== Gastrocnemius muscle proteome of male and female mice, sedentary or wheel-running, sampled at two times of day ==

Young male and female mice were housed with or without a running wheel for eight weeks, and gastrocnemius muscle was collected either in the resting (light) phase at ZT4 or in the active (dark) phase at ZT16. ZT stands for zeitgeber time, counted in hours from lights-on, so ZT16 falls in the dark period when mice are active and run. Whole-muscle proteins were measured by label-free mass spectrometry to compare sex, exercise and time of day.

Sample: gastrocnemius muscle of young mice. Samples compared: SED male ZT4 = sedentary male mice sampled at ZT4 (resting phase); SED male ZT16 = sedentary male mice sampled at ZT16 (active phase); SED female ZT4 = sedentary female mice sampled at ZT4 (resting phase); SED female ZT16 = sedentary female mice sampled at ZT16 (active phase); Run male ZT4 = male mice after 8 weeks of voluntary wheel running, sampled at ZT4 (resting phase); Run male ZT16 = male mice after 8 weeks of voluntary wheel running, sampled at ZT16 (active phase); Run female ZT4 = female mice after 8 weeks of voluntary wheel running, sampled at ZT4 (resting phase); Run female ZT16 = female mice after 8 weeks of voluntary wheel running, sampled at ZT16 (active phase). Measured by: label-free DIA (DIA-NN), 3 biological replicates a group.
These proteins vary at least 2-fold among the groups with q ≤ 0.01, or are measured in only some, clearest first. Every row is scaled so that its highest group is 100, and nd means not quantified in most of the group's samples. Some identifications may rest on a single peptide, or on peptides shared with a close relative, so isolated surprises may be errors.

Gene,Protein name,SED male ZT4,SED male ZT16,SED female ZT4,SED female ZT16,Run male ZT4,Run male ZT16,Run female ZT4,Run female ZT16
Amd2/Amd1,S-adenosylmethionine decarboxylase proenzyme 2,100,64,9,8,74,69,8,7
Smox,Spermine oxidase,100,73,16,17,63,79,17,16
Bdh1,"D-beta-hydroxybutyrate dehydrogenase, mitochondrial",38,37,15,22,97,100,83,70
Ak4,"Adenylate kinase 4, mitochondrial",22,32,68,68,29,32,100,97
Cbr2,Carbonyl reductase [NADPH] 2,100,81,21,19,74,58,21,27
Neu2,Sialidase-2,34,36,100,93,30,23,75,65
Serpinb6,Serpin B6,100,92,37,39,83,82,38,34
Mettl21c,Protein-lysine methyltransferase METTL21C,100,65,27,20,46,69,16,18
Acsl3,Fatty acid CoA ligase Acsl3,99,100,30,33,87,100,41,37
Acss1,"Acetyl-coenzyme A synthetase 2-like, mitochondrial",32,35,38,49,63,59,92,100
Mylk4,"Myosin light chain kinase family, member 4",51,100,28,95,50,97,35,87
Shmt1,"Serine hydroxymethyltransferase, cytosolic",50,53,98,100,45,35,84,86
Ces1d,Carboxylesterase 1D,35,42,98,100,31,26,65,62
Selenbp1,Methanethiol oxidase,39,38,89,92,56,59,100,88
Fbp2,"Fructose-1,6-bisphosphatase isozyme 2",59,45,100,90,32,38,56,56
Ppp1r1a,Protein phosphatase 1 regulatory subunit 1A,30,36,100,84,30,36,64,68
Serpina3k,"Serine (or cysteine) peptidase inhibitor, clade A, member 3K",89,88,37,36,100,100,34,29
Hsdl2,Hydroxysteroid dehydrogenase-like protein 2,51,55,32,46,96,100,89,94
Mgst1,Microsomal glutathione S-transferase 1,89,100,26,24,89,86,24,40
Mtfp1,Mitochondrial fission process protein 1,53,50,29,43,100,66,71,69
Gstm2,Glutathione S-transferase Mu 2,42,47,100,96,42,31,69,69
Ostn,Osteocrin,36,22,99,100,32,24,44,51
Serpina1e,Alpha-1-antitrypsin 1-5,86,81,43,38,100,97,53,43
Myl4,"Myosin, light polypeptide 4",42,51,100,92,37,30,50,47
S100a1,Protein S100,56,72,35,45,100,85,77,57
Serhl,Serine hydrolase-like protein,66,61,35,42,100,90,74,77
Ckmt2,"Creatine kinase S-type, mitochondrial",67,71,40,53,100,92,81,83
Smtnl2,Smoothelin-like protein 2,100,83,57,54,73,73,46,41
Apoc1,Apolipoprotein C-I,80,69,51,30,100,77,51,32
Ighg2b,Immunoglobulin heavy constant gamma 2B,22,19,100,49,21,21,69,63
Serpina6,Corticosteroid-binding globulin,37,35,98,61,48,39,100,84
Egfr,Epidermal growth factor receptor,92,100,49,42,99,100,44,31
Dhrs7c,Dehydrogenase/reductase SDR family member 7C,51,45,86,100,40,42,78,71
Ldhb,L-lactate dehydrogenase B chain,42,50,50,64,81,76,100,88
Sparcl1,SPARC-like protein 1,44,40,100,88,53,32,71,71
Ctsl,Cathepsin L,42,51,100,88,49,49,73,86
Idh2,"Isocitrate dehydrogenase [NADP], mitochondrial",40,49,45,69,83,70,100,89
Mtx2,Metaxin-2,58,63,40,55,93,100,77,68
Lgals1,Galectin-1,100,97,61,50,93,89,53,50
Mybph,Myosin-binding protein H,52,50,96,100,44,51,85,99
C9,Complement component C9,78,58,24,27,76,100,32,27
Adi1,Acireductone dioxygenase,100,92,51,52,75,93,44,42
Dusp29,Dual specificity phosphatase 29,97,100,36,43,61,78,40,54
Acot13,Acyl-coenzyme A thioesterase 13,52,51,39,55,100,74,87,93
Acaa2,"3-ketoacyl-CoA thiolase, mitochondrial",51,60,40,56,86,85,87,100
Cyp27a1,"Sterol 26-hydroxylase, mitochondrial",100,95,41,44,87,96,46,46
Dhrs4,Dehydrogenase/reductase SDR family member 4,54,61,41,55,90,100,85,92
Mug1,Murinoglobulin-1,88,95,51,44,100,100,48,49
Mstn,Growth/differentiation factor 8,100,78,54,50,84,75,52,43
Kyat3,Kynurenine--oxoglutarate transaminase 3,45,46,67,74,73,73,91,100
Sec61b,Protein transport protein Sec61 subunit beta,64,60,96,100,52,42,63,59
Vldlr,Very low-density lipoprotein receptor,100,90,57,58,96,82,53,37
Sco2,"Protein SCO2 homolog, mitochondrial",45,51,43,38,70,81,66,100
Myom3,Myomesin-3,37,43,33,48,85,100,75,73
Atp1b1,Sodium/potassium-transporting ATPase subunit beta-1,58,66,42,62,81,100,80,75
Fhl3,Four and a half LIM domains protein 3,100,89,56,59,80,82,57,46
Cnksr1,Connector enhancer of kinase suppressor of Ras 1,100,98,77,66,88,85,74,42
Ppp1r3d,Protein phosphatase 1 regulatory subunit,45,49,96,100,45,33,94,96
Tnnc1,"Troponin C, slow skeletal and cardiac muscles",29,38,95,100,32,39,75,67
Abcb10,"ATP-binding cassette sub-family B member 10, mitochondrial",61,66,43,61,82,85,78,100
Ca3,Carbonic anhydrase 3,54,54,100,93,56,47,87,87
Aspa,Aspartoacylase,88,82,41,52,92,100,46,64
Bpgm,Bisphosphoglycerate mutase,60,59,100,93,54,50,74,82
C8b,Complement component C8 beta chain,68,73,28,31,100,88,nd,58
Tmem65,Transmembrane protein 65,54,59,47,54,100,91,86,87
Ech1,"Delta(3,5)-Delta(2,4)-dienoyl-CoA isomerase, mitochondrial",56,66,50,59,90,100,85,99
Prkcd,Protein kinase C delta type,99,100,nd,40,76,98,33,nd
C8g,Complement component C8 gamma chain,86,65,35,35,89,100,29,26
Myh2,Myosin-2,47,51,31,49,100,88,93,93
Serpina1b,Serpina1a protein,95,100,55,45,96,98,62,50
Slc25a5,ADP/ATP translocase 2,62,64,41,59,100,95,91,97
Nceh1,Neutral cholesterol ester hydrolase 1,65,62,38,46,77,100,57,60
Aldh1b1,"Aldehyde dehydrogenase X, mitochondrial",nd,24,35,33,69,66,46,100
Pdk4,"[Pyruvate dehydrogenase (acetyl-transferring)] kinase isozyme 4, mitochondrial",72,70,25,53,90,96,45,100
Clu,Clusterin,81,74,48,48,91,100,62,69
Lhpp,Phospholysine phosphohistidine inorganic pyrophosphate phosphatase,73,72,100,92,53,44,69,69
Ttc38,Tetratricopeptide repeat protein 38,43,46,62,67,64,72,86,100
Hemk2,Methyltransferase HEMK2,41,54,100,91,50,68,80,86
Slc25a22,Mitochondrial glutamate carrier 1,58,58,39,46,79,100,69,79
Mettl26,Methyltransferase-like 26,68,70,100,90,50,47,63,70
Cradd,Death domain-containing protein CRADD,64,62,95,100,48,50,79,77
Ftl1,Ferritin,100,66,38,30,64,45,30,36
Arrb1,Beta-arrestin-1,68,60,100,90,53,43,72,69
Cmc2,COX assembly mitochondrial protein 2 homolog,69,60,46,59,90,100,88,77
Acsf3,"Malonate--CoA ligase ACSF3, mitochondrial",63,64,43,54,78,100,70,74
Slc25a10,Mitochondrial dicarboxylate carrier,29,33,37,40,29,41,48,100
Gcat,"2-amino-3-ketobutyrate coenzyme A ligase, mitochondrial",48,64,75,84,79,64,92,100
Uqcc3,Ubiquinol-cytochrome-c reductase complex assembly factor 3,100,92,44,51,95,90,58,81
Dnph1,5-hydroxymethyl-dUMP N-hydrolase,67,60,100,86,39,55,84,93
Gbp9,cDNA sequence BC057170,78,nd,49,33,100,77,81,85
Mb,Myoglobin,72,70,50,65,100,96,80,79
Mlycd,"Malonyl-CoA decarboxylase, mitochondrial",61,61,47,59,90,100,84,85
Adck1,AarF domain-containing protein kinase 1,76,76,49,59,100,99,77,69
Rbp4,Retinol-binding protein 4,100,63,43,33,97,42,38,34
Rbm20,RNA-binding protein 20,nd,nd,85,100,39,39,47,nd
Nudt7,Peroxisomal coenzyme A diphosphatase NUDT7,62,70,35,55,90,97,73,100
Aldh1l1,Cytosolic 10-formyltetrahydrofolate dehydrogenase,47,46,65,69,80,67,92,100
Gstm7,Glutathione S-transferase Mu 7,39,58,45,61,83,69,94,100
Myh1,Myosin-1,66,57,42,63,100,95,88,87
Lrg1,Leucine-rich HEV glycoprotein,100,79,70,47,76,100,41,42
Tefm,"Transcription elongation factor, mitochondrial",76,67,41,58,100,98,81,89
Nt5c1a,Cytosolic 5'-nucleotidase 1A,100,75,56,64,69,68,50,48
Myl2,"Myosin regulatory light chain 2, ventricular/cardiac muscle isoform",44,47,87,100,66,54,85,76
Fdxr,"NADPH:adrenodoxin oxidoreductase, mitochondrial",56,67,44,64,100,90,90,93
Tbx15,T-box transcription factor TBX15,100,88,69,68,73,82,56,49
Acox1,Peroxisomal acyl-coenzyme A oxidase 1,49,50,53,62,89,91,81,100
Sbk2,Serine/threonine-protein kinase SBK2,100,87,50,54,92,96,63,63
Igfbp5,Insulin-like growth factor-binding protein 5,100,70,52,41,76,72,57,44
Tpm3,Tropomyosin alpha-3 chain,43,53,100,97,35,47,71,62
Rbm3,RNA-binding protein 3,75,100,67,62,79,65,48,39
Gstt2,Glutathione S-transferase theta-2,55,60,44,45,59,62,70,100
Slc25a20,Mitochondrial carnitine/acylcarnitine carrier protein,60,66,49,65,100,82,84,93
Abat,"4-aminobutyrate aminotransferase, mitochondrial",40,64,66,63,87,87,97,100
Hmgn5,High mobility group nucleosome-binding domain-containing protein 5,49,54,60,73,56,56,76,100
Ergic3,Endoplasmic reticulum-Golgi intermediate compartment protein 3,53,77,80,77,65,44,75,100
Msrb2,"Methionine-R-sulfoxide reductase B2, mitochondrial",68,64,50,56,80,100,71,77
Phyh,"Phytanoyl-CoA dioxygenase, peroxisomal",67,57,45,45,100,75,68,50
Ppif,"Peptidyl-prolyl cis-trans isomerase F, mitochondrial",71,72,47,56,100,75,78,82
Phyhd1,Phytanoyl-CoA dioxygenase domain-containing protein 1,69,72,41,44,71,100,54,46
Ptcd2,"Pentatricopeptide repeat-containing protein 2, mitochondrial",79,66,44,78,95,100,91,97
Carns1,Carnosine synthase 1,70,72,97,100,61,43,72,72
Lpl,Lipoprotein lipase,49,60,53,69,100,68,88,90
C5,Complement C5,71,76,60,39,100,82,56,nd
Serpina1a,Alpha-1-antitrypsin 1-1,78,77,59,46,100,74,55,54
Tnni1,"Troponin I, slow skeletal muscle",40,54,97,100,39,45,84,55
Wls,Protein wntless homolog,100,84,51,49,95,81,49,53
Ace,Angiotensin-converting enzyme,89,100,63,47,83,79,55,64
Tmem63b,Mechanosensitive cation channel TMEM63B,40,43,61,61,60,60,47,100
Jpt1,Jupiter microtubule associated homolog 1,98,100,82,67,84,82,54,39
Smad5,Mothers against decapentaplegic homolog 5,100,84,62,87,94,40,68,83
Cth,Cystathionine gamma-lyase,nd,nd,43,51,46,43,100,85
Oxa1l,Mitochondrial inner membrane protein OXA1L,68,72,45,62,99,96,96,100
Casq2,Calsequestrin-2,50,60,78,100,75,69,94,85
Mgst3,"Glutathione S-transferase 3, mitochondrial",89,100,59,67,97,87,62,44
Smim26,"Gene model 561, (NCBI)",57,62,48,72,84,100,78,92
Cryab,Alpha-crystallin B chain,44,75,56,66,67,95,100,95
Ucp3,Putative mitochondrial transporter UCP3,74,73,49,62,88,100,76,100
Actn2,F-actin cross-linking protein,100,66,48,59,88,100,95,83
Ggact,Gamma-glutamylaminecyclotransferase,95,69,61,73,100,74,73,47
Apoa1,Apolipoprotein A-I,70,62,70,48,100,82,59,55
Azgp1,Zinc-alpha-2-glycoprotein,83,78,58,48,100,88,69,55
Ak1,Adenylate kinase isoenzyme 1,100,89,69,90,77,72,60,49
Lsmem1,Leucine-rich single-pass membrane protein 1,68,77,100,97,93,49,80,75
Acot11,Acyl-coenzyme A thioesterase 11,62,47,nd,61,100,83,91,62
Mtatp6,ATP synthase F(0) complex subunit a,56,67,47,79,100,81,78,65
Nubpl,Iron-sulfur cluster transfer protein NUBPL,64,76,48,72,82,100,87,91
Afg1l,AFG1-like ATPase,74,61,49,63,80,100,80,65
Oxnad1,Oxidoreductase NAD-binding domain-containing protein 1,72,79,50,63,100,100,85,90
Eng,Endoglin,68,53,54,49,68,87,81,100
Col6a6,Collagen alpha-6(VI) chain,97,100,74,67,88,97,50,65

Sex dominates the top of the list. Amd2/Amd1, Smox, Cbr2, Serpinb6, Acsl3 and Mgst1 are highest in both male groups, and Fbp2, Neu2, Shmt1, Ces1d, Gstm2, Ostn, Myl4 and Ppp1r1a are highest in females, which matches the known androgen-linked sex differences in mouse muscle. Wheel running raises mitochondrial enzymes such as Bdh1 and Acss1 in both sexes. Plasma proteins such as Serpina1e and C9 come partly from blood held in the tissue.